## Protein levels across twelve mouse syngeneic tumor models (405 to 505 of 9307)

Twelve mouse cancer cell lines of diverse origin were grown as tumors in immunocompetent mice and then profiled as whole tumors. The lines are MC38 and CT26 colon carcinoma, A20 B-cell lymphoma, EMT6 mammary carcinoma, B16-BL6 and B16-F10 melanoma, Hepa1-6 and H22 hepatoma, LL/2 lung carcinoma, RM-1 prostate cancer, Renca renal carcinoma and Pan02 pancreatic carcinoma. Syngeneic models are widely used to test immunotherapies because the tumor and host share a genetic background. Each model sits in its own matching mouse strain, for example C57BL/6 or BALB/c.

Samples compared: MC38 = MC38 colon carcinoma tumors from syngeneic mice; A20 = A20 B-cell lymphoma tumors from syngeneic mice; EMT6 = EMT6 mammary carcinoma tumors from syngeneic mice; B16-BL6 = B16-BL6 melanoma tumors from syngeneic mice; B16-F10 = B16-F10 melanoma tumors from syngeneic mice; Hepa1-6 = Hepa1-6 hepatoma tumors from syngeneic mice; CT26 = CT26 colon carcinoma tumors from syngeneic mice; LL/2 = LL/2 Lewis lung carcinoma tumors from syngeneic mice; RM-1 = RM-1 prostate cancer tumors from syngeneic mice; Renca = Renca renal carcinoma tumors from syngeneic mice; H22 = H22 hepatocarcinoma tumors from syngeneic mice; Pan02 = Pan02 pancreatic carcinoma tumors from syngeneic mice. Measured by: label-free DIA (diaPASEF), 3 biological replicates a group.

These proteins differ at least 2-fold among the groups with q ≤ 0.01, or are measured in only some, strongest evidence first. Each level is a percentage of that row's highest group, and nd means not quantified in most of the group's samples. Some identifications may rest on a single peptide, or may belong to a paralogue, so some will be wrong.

| symbol | accession | description | MC38 | A20 | EMT6 | B16-BL6 | B16-F10 | Hepa1-6 | CT26 | LL/2 | RM-1 | Renca | H22 | Pan02 |
| --- | --- | --- | --- | --- | --- | --- | --- | --- | --- | --- | --- | --- | --- | --- |
| Svil | Q8K4L3 | Supervillin | 39 | 7 | 100 | 10 | 23 | 66 | 36 | 46 | 60 | 17 | 55 | 89 |
| Fermt2 | Q8CIB5 | Fermitin family homolog 2 | 34 | 6 | 76 | 90 | 52 | 39 | 39 | 26 | 70 | 100 | 18 | 82 |
| Pdpn | Q62011 | Podoplanin | 89 | 7 | 100 | 94 | 43 | 4 | 36 | 6 | 44 | 89 | 25 | 14 |
| Oxr1 | Q4KMM3 | Oxidation resistance protein 1 | 100 | 9 | 20 | 13 | 7 | 54 | 21 | 9 | 13 | 74 | 21 | 25 |
| Zyx | Q62523 | Zyxin | 15 | 6 | 100 | 19 | 15 | 66 | 12 | 30 | 56 | 49 | 82 | 49 |
| Lmna | P48678 | Prelamin-A/C | 22 | 5 | 49 | 28 | 38 | 40 | 67 | 60 | 100 | 28 | 33 | 55 |
| Mxra8 | Q9DBV4 | Matrix remodeling-associated protein 8 | 31 | 3 | 39 | 12 | 19 | 12 | 16 | 100 | 66 | 61 | 12 | 90 |
| Oas3 | Q8VI93 | 2'-5'-oligoadenylate synthase 3 | 19 | 7 | 50 | 5 | 4 | 17 | 55 | 18 | 100 | 89 | 89 | 13 |
| Idh1 | O88844 | Isocitrate dehydrogenase [NADP] cytoplasmic | 20 | 6 | 28 | 16 | 12 | 74 | 13 | 80 | 20 | 100 | 18 | 26 |
| Col12a1 | Q60847 | Collagen alpha-1(XII) chain | 5 | 2 | 76 | 3 | 5 | 34 | 4 | 2 | 5 | 15 | 50 | 100 |
| Apoa2 | P09813 | Apolipoprotein A-II | 3 | 20 | 57 | 26 | 16 | 25 | 36 | 7 | 11 | 37 | 100 | 14 |
| Nradd | Q8CJ26 | Death domain-containing membrane protein NRADD | 89 | 11 | 100 | 7 | 25 | 68 | 95 | 28 | 97 | 3 | 28 | 11 |
| Ifi211 | P0DOV1 | Interferon-activable protein 211 | 24 | 6 | 37 | 2 | 3 | 25 | 63 | 45 | 100 | 43 | 19 | 99 |
| P3h3 | Q8CG70 | Prolyl 3-hydroxylase 3 | 46 | 4 | 100 | 14 | 16 | 10 | 47 | 20 | 23 | 5 | 15 | 33 |
| Acot2 | Q9QYR9 | Acyl-coenzyme A thioesterase 2, mitochondrial | 22 | 46 | 19 | 16 | 17 | 5 | 40 | 12 | 6 | 100 | 5 | 9 |
| Ezr | P26040 | Ezrin | 17 | 21 | 8 | 11 | 6 | 80 | 29 | 32 | 29 | 25 | 100 | 16 |
| Tm4sf1 | Q64302 | Transmembrane 4 L6 family member 1 | 25 | 3 | 37 | 42 | 46 | 20 | 100 | 21 | 55 | 4 | 32 | 36 |
| Hacl1 | Q9QXE0 | 2-hydroxyacyl-CoA lyase 1 | 15 | 9 | 10 | 39 | 45 | 4 | 12 | 13 | 10 | 100 | 6 | 13 |
| Slc5a3 | Q9JKZ2 | Sodium/myo-inositol cotransporter | 49 | 14 | 20 | 45 | 52 | 5 | 60 | 100 | 30 | 55 | 26 | 16 |
| Efemp2 | Q9WVJ9 | EGF-containing fibulin-like extracellular matrix protein 2 | 24 | 3 | 100 | 15 | 14 | 31 | 16 | 22 | 32 | 12 | 21 | 62 |
| Arap3 | Q8R5G7 | Arf-GAP with Rho-GAP domain, ANK repeat and PH domain-containing protein 3 | 10 | 4 | 25 | 9 | 6 | 13 | 13 | 30 | 100 | 10 | 10 | 22 |
| Csrp2 | P97314 | Cysteine and glycine-rich protein 2 | 12 | 3 | 15 | 8 | 6 | 39 | 29 | 7 | 11 | 12 | 28 | 100 |
| Eng | Q63961 | Endoglin | 6 | 5 | 7 | 61 | 100 | 6 | 5 | 31 | 5 | 11 | 21 | 9 |
| Mical1 | Q8VDP3 | [F-actin]-monooxygenase MICAL1 | 7 | 36 | 23 | 100 | 39 | 17 | 7 | 14 | 31 | 12 | 13 | 17 |
| Tes | P47226 | Testin | 82 | 7 | 89 | 25 | 24 | 90 | 47 | 40 | 100 | 62 | 78 | 76 |
| Padi4 | Q9Z183 | Protein-arginine deiminase type-4 | 2 | 3 | 13 | 1 | 1 | 100 | 3 | 16 | 58 | 7 | 25 | 10 |
| Fosl2 | P47930 | Fos-related antigen 2 | 46 | 5 | 100 | 7 | 10 | 50 | 45 | 28 | 36 | 21 | 41 | 62 |
| Golm1 | Q91XA2 | Golgi membrane protein 1 | 18 | 5 | 28 | 36 | 77 | 94 | 15 | 12 | 22 | 100 | 59 | 36 |
| Nckap1l | Q8K1X4 | Nck-associated protein 1-like | 40 | 100 | 48 | 5 | 4 | 20 | 23 | 33 | 11 | 33 | 27 | 64 |
| Apbb1ip | Q8R5A3 | Amyloid beta A4 precursor protein-binding family B member 1-interacting protein | 49 | 45 | 100 | 6 | 5 | 24 | 57 | 73 | 68 | 26 | 80 | 33 |
| Elmo1 | Q8BPU7 | Engulfment and cell motility protein 1 | 28 | 100 | 30 | 7 | 5 | 21 | 15 | 20 | 11 | 20 | 18 | 46 |
| Caprin1 | Q60865 | Caprin-1 | 85 | 7 | 92 | 76 | 72 | 74 | 63 | 53 | 100 | 69 | 46 | 68 |
| Cd276 | Q8VE98 | CD276 antigen | 13 | 3 | 57 | 48 | 38 | 25 | 17 | 30 | 68 | 20 | 30 | 100 |
| Ltbp3 | Q61810 | Latent-transforming growth factor beta-binding protein 3 | 31 | 5 | 66 | 43 | 37 | 27 | 52 | 55 | 72 | 41 | 11 | 100 |
| Septin9 | Q80UG5 | Septin-9 | 60 | 6 | 73 | 49 | 35 | 70 | 46 | 64 | 100 | 43 | 18 | 83 |
| Hspa1b | P17879 | Heat shock 70 kDa protein 1B | 61 | 4 | 100 | 16 | 11 | 11 | 14 | 15 | 23 | 79 | 27 | 53 |
| C1s1 | Q8CG14 | Complement C1s-1 subcomponent | 4 | 7 | 27 | 10 | 7 | 100 | 15 | 7 | 4 | 26 | 14 | 12 |
| Sorbs1 | Q62417 | Sorbin and SH3 domain-containing protein 1 | 26 | 7 | 20 | 100 | 87 | 13 | 54 | 21 | 47 | 24 | 26 | 22 |
| Cpne2 | P59108 | Copine-2 | 36 | 4 | 53 | 29 | 31 | 10 | 70 | 30 | 41 | 100 | 16 | 30 |
| Arhgap45 | Q3TBD2 | Rho GTPase-activating protein 45 | 33 | 68 | 56 | 7 | 7 | 68 | 32 | 36 | 59 | 84 | 50 | 100 |
| Manba | Q8K2I4 | Beta-mannosidase | 13 | 12 | 18 | 87 | 100 | 25 | 9 | 64 | 22 | 56 | 78 | 47 |
| Pla2g4a | P47713 | Cytosolic phospholipase A2 | 32 | 12 | 100 | 6 | 17 | 11 | 92 | 36 | 23 | 14 | 11 | 99 |
| Prkar2b | P31324 | cAMP-dependent protein kinase type II-beta regulatory subunit | 20 | 8 | 77 | 48 | 52 | 23 | 94 | 42 | 94 | 100 | 19 | 72 |
| Itgax | Q9QXH4 | Integrin alpha-X | 28 | 100 | 11 | 3 | 4 | 46 | 6 | 22 | 13 | 19 | 38 | 27 |
| Retreg2 | Q6NS82 | Reticulophagy regulator 2 | 8 | 29 | 31 | 80 | 100 | 20 | 8 | 43 | 27 | 54 | 8 | 40 |
| Abhd6 | Q8R2Y0 | Monoacylglycerol lipase ABHD6 | 51 | 8 | 55 | 45 | 100 | 33 | 44 | 7 | 26 | 5 | 7 | 72 |
| Slc12a2 | P55012 | Solute carrier family 12 member 2 | 11 | 21 | 12 | 21 | 18 | 4 | 53 | 20 | 14 | 9 | 100 | 28 |
| Gramd4 | Q8CB44 | GRAM domain-containing protein 4 | 9 | 23 | 41 | 7 | 13 | 40 | 79 | 30 | 100 | 32 | 17 | 49 |
| Ly6a | P05533 | Lymphocyte antigen 6A-2/6E-1 | 12 | 28 | 23 | 1 | 3 | 63 | 22 | 38 | 19 | 21 | 100 | 28 |
| Tmem119 | Q8R138 | Transmembrane protein 119 | 10 | 3 | 13 | 4 | 5 | 5 | 100 | 8 | 7 | 7 | 21 | 57 |
| Selenom | Q8VHC3 | Selenoprotein M | 31 | 4 | 43 | 79 | 44 | 27 | 26 | 58 | 29 | 21 | 62 | 100 |
| Slco2a1 | Q9EPT5 | Solute carrier organic anion transporter family member 2A1 | 5 | 2 | 31 | <1 | 2 | 6 | 1 | 2 | 9 | 100 | 4 | 15 |
| Rbp4 | Q00724 | Retinol-binding protein 4 | 5 | 4 | 13 | 10 | 4 | 100 | 6 | 3 | 6 | 7 | 29 | 10 |
| Deptor | Q570Y9 | DEP domain-containing mTOR-interacting protein | 25 | 6 | 11 | 16 | 35 | 57 | 8 | 85 | 54 | 16 | 100 | 24 |
| Rnase4 | Q9JJH1 | Ribonuclease 4 | 10 | 3 | 59 | 25 | 7 | 94 | 24 | 14 | 32 | 29 | 100 | 42 |
| Phlda3 | Q9WV95 | Pleckstrin homology-like domain family A member 3 | 27 | 3 | 32 | 38 | 17 | 71 | 41 | 8 | 13 | 25 | 23 | 100 |
| Chst1 | Q9EQC0 | Carbohydrate sulfotransferase 1 | nd | 100 | 8 | nd | 4 | 2 | 44 | 6 | 11 | 1 | 9 | 5 |
| St3gal4 | Q91Y74 | CMP-N-acetylneuraminate-beta-galactosamide-alpha-2,3-sialyltransferase 4 | 10 | 5 | 17 | 73 | 100 | 18 | 11 | 17 | 10 | 15 | 7 | 16 |
| Eogt | Q8BYW9 | EGF domain-specific O-linked N-acetylglucosamine transferase | 15 | 7 | 20 | 45 | 100 | 19 | 18 | 12 | 12 | 20 | 15 | 18 |
| Coro2a | Q8C0P5 | Coronin-2A | 24 | 7 | 10 | 4 | 5 | 100 | 18 | 17 | 27 | 5 | 17 | 40 |
| Rnh1 | Q91VI7 | Ribonuclease inhibitor | 75 | 25 | 42 | 11 | 8 | 67 | 61 | 41 | 53 | 100 | 54 | 47 |
| Tanc1 | Q0VGY8 | Protein TANC1 | 24 | 7 | 49 | 38 | 60 | 79 | 46 | 55 | 100 | 72 | 44 | 49 |
| Uaca | Q8CGB3 | Uveal autoantigen with coiled-coil domains and ankyrin repeats | 12 | 6 | 31 | 29 | 29 | 33 | 100 | 91 | 64 | 16 | 17 | 27 |
| Plaat3 | Q8R3U1 | Phospholipase A and acyltransferase 3 | 62 | 100 | 99 | 10 | 9 | 21 | 13 | 18 | 4 | 21 | 22 | 75 |
| Slc7a1 | Q09143 | High affinity cationic amino acid transporter 1 | 32 | 69 | 13 | 91 | 100 | 29 | 72 | 18 | 43 | 17 | 71 | 6 |
| Epha3 | P29319 | Ephrin type-A receptor 3 | <1 | nd | nd | 100 | 50 | 2 | nd | nd | 1 | <1 | <1 | 1 |
| Cisd3 | B1AR13 | CDGSH iron-sulfur domain-containing protein 3, mitochondrial | 29 | 5 | 13 | 5 | 16 | 100 | 65 | 58 | 74 | 11 | 7 | 30 |
| Efemp1 | Q8BPB5 | EGF-containing fibulin-like extracellular matrix protein 1 | 9 | 2 | 15 | 7 | 7 | 9 | 7 | 6 | 9 | 73 | 10 | 100 |
| Apoc1 | P34928 | Apolipoprotein C-I | 3 | 6 | 27 | 25 | 17 | 15 | 25 | 3 | 9 | 21 | 100 | 9 |
| Specc1 | Q5SXY1 | Cytospin-B | 27 | 6 | 94 | 34 | 56 | 53 | 75 | 38 | 77 | 31 | 100 | 64 |
| Serpina6 | Q06770 | Corticosteroid-binding globulin | 3 | 9 | 37 | 21 | 10 | 23 | 18 | 3 | 4 | 28 | 100 | 20 |
| Dnajb4 | Q9D832 | DnaJ homolog subfamily B member 4 | 97 | 8 | 75 | 39 | 39 | 65 | 92 | 50 | 81 | 79 | 80 | 100 |
| Cand2 | Q6ZQ73 | Cullin-associated NEDD8-dissociated protein 2 | 24 | 31 | 36 | 100 | 57 | 3 | 14 | 21 | 28 | 6 | 5 | 8 |
| Fam83h | Q148V8 | Protein FAM83H | nd | 15 | 100 | 10 | 43 | 48 | 60 | 6 | 43 | 75 | 64 | 43 |
| Sppl2b | Q3TD49 | Signal peptide peptidase-like 2B | 15 | 8 | 13 | 67 | 100 | 5 | 6 | 20 | 8 | 6 | 10 | 8 |
| Camp | P51437 | Cathelicidin antimicrobial peptide | 5 | 3 | 100 | 1 | 3 | 8 | 32 | 18 | 13 | 28 | 86 | 28 |
| Mtmr14 | Q8VEL2 | Phosphatidylinositol-3,5-bisphosphate 3-phosphatase MTMR14 | 7 | 100 | 8 | 9 | 8 | 16 | 9 | 8 | 9 | 9 | 13 | 8 |
| Synpo | Q8CC35 | Synaptopodin | 12 | 4 | 71 | 50 | 50 | 78 | 53 | 31 | 100 | 41 | 20 | 96 |
| Lgals3 | P16110 | Galectin-3 | 89 | 18 | 35 | 4 | 16 | 37 | 79 | 39 | 19 | 100 | 59 | 24 |
| Pld4 | Q8BG07 | 5'-3' exonuclease PLD4 | 86 | 27 | 65 | 4 | 3 | 30 | 46 | 81 | 24 | 39 | 47 | 100 |
| Hdhd3 | Q9CYW4 | Haloacid dehalogenase-like hydrolase domain-containing protein 3 | 10 | 12 | 19 | 6 | 5 | 100 | 12 | 11 | 12 | 49 | 15 | 12 |
| Gamt | O35969 | Guanidinoacetate N-methyltransferase | 34 | 5 | 62 | 66 | 26 | 42 | 37 | 64 | 30 | 56 | 18 | 100 |
| Aldh1l1 | Q8R0Y6 | Cytosolic 10-formyltetrahydrofolate dehydrogenase | 4 | 3 | 100 | 35 | 28 | 11 | 3 | 7 | 3 | 6 | 8 | 8 |
| Gphn | Q8BUV3 | Gephyrin | 55 | 69 | 48 | 56 | 39 | 29 | 56 | 100 | 32 | 6 | 39 | 69 |
| Pkd2 | O35245 | Polycystin-2 | 39 | 5 | 41 | 37 | 34 | 18 | 44 | 24 | 31 | 89 | 16 | 100 |
| Cavin2 | Q63918 | Caveolae-associated protein 2 | 10 | 6 | 47 | 6 | 8 | 9 | 100 | 21 | 6 | 5 | 5 | 22 |
| Plau | P06869 | Urokinase-type plasminogen activator | 18 | 6 | 100 | 8 | 9 | 17 | 46 | 35 | 91 | 46 | 26 | 20 |
| Nudt7 | Q99P30 | Peroxisomal coenzyme A diphosphatase NUDT7 | 40 | 10 | 10 | 82 | 100 | 7 | 4 | 43 | 3 | 63 | 11 | 23 |
| Pxdn | Q3UQ28 | Peroxidasin homolog | 59 | 5 | 27 | 7 | 7 | 22 | 15 | 55 | 100 | 4 | 8 | 8 |
| Cdk6 | Q64261 | Cyclin-dependent kinase 6 | 73 | 74 | 100 | 25 | 8 | 43 | 65 | 70 | 25 | 69 | 34 | 58 |
| Retsat | Q64FW2 | All-trans-retinol 13,14-reductase | 13 | 5 | 11 | 100 | 79 | 16 | 18 | 27 | 9 | 15 | 24 | 5 |
| Plat | P11214 | Tissue-type plasminogen activator | 9 | 5 | 35 | 6 | 8 | 62 | 7 | 7 | 100 | 40 | 7 | 27 |
| Tpst2 | O88856 | Protein-tyrosine sulfotransferase 2 | 63 | 8 | 43 | 12 | 12 | 6 | 33 | 21 | 23 | 23 | 22 | 100 |
| F11r | O88792 | Junctional adhesion molecule A | 15 | 11 | 20 | 6 | 14 | 100 | 12 | 15 | 15 | 63 | 83 | 57 |
| Alcam | Q61490 | CD166 antigen | 7 | 7 | 14 | 50 | 16 | 100 | 8 | 22 | 41 | 8 | 8 | 15 |
| Retreg3 | Q9CQV4 | Reticulophagy regulator 3 | 12 | 34 | 28 | 59 | 100 | 18 | 7 | 26 | 45 | 25 | 9 | 28 |
| S100a9 | P31725 | Protein S100-A9 | 6 | 4 | 100 | 1 | 2 | 18 | 25 | 13 | 18 | 38 | 94 | 41 |
| Cmpk2 | Q3U5Q7 | UMP-CMP kinase 2, mitochondrial | 93 | 3 | 29 | 19 | 15 | 19 | 28 | 27 | 100 | 15 | 21 | 18 |
| Septin5 | Q9Z2Q6 | Septin-5 | 66 | 5 | 100 | 31 | 9 | 32 | 41 | 26 | 17 | 13 | 23 | 86 |
| Ndrg1 | Q62433 | Protein NDRG1 | 28 | 4 | 28 | 23 | 12 | 25 | 47 | 14 | 18 | 100 | 22 | 33 |
| Fbxo6 | Q9QZN4 | F-box only protein 6 | 18 | 7 | 27 | 12 | 9 | 100 | 32 | 38 | 51 | 33 | 56 | 21 |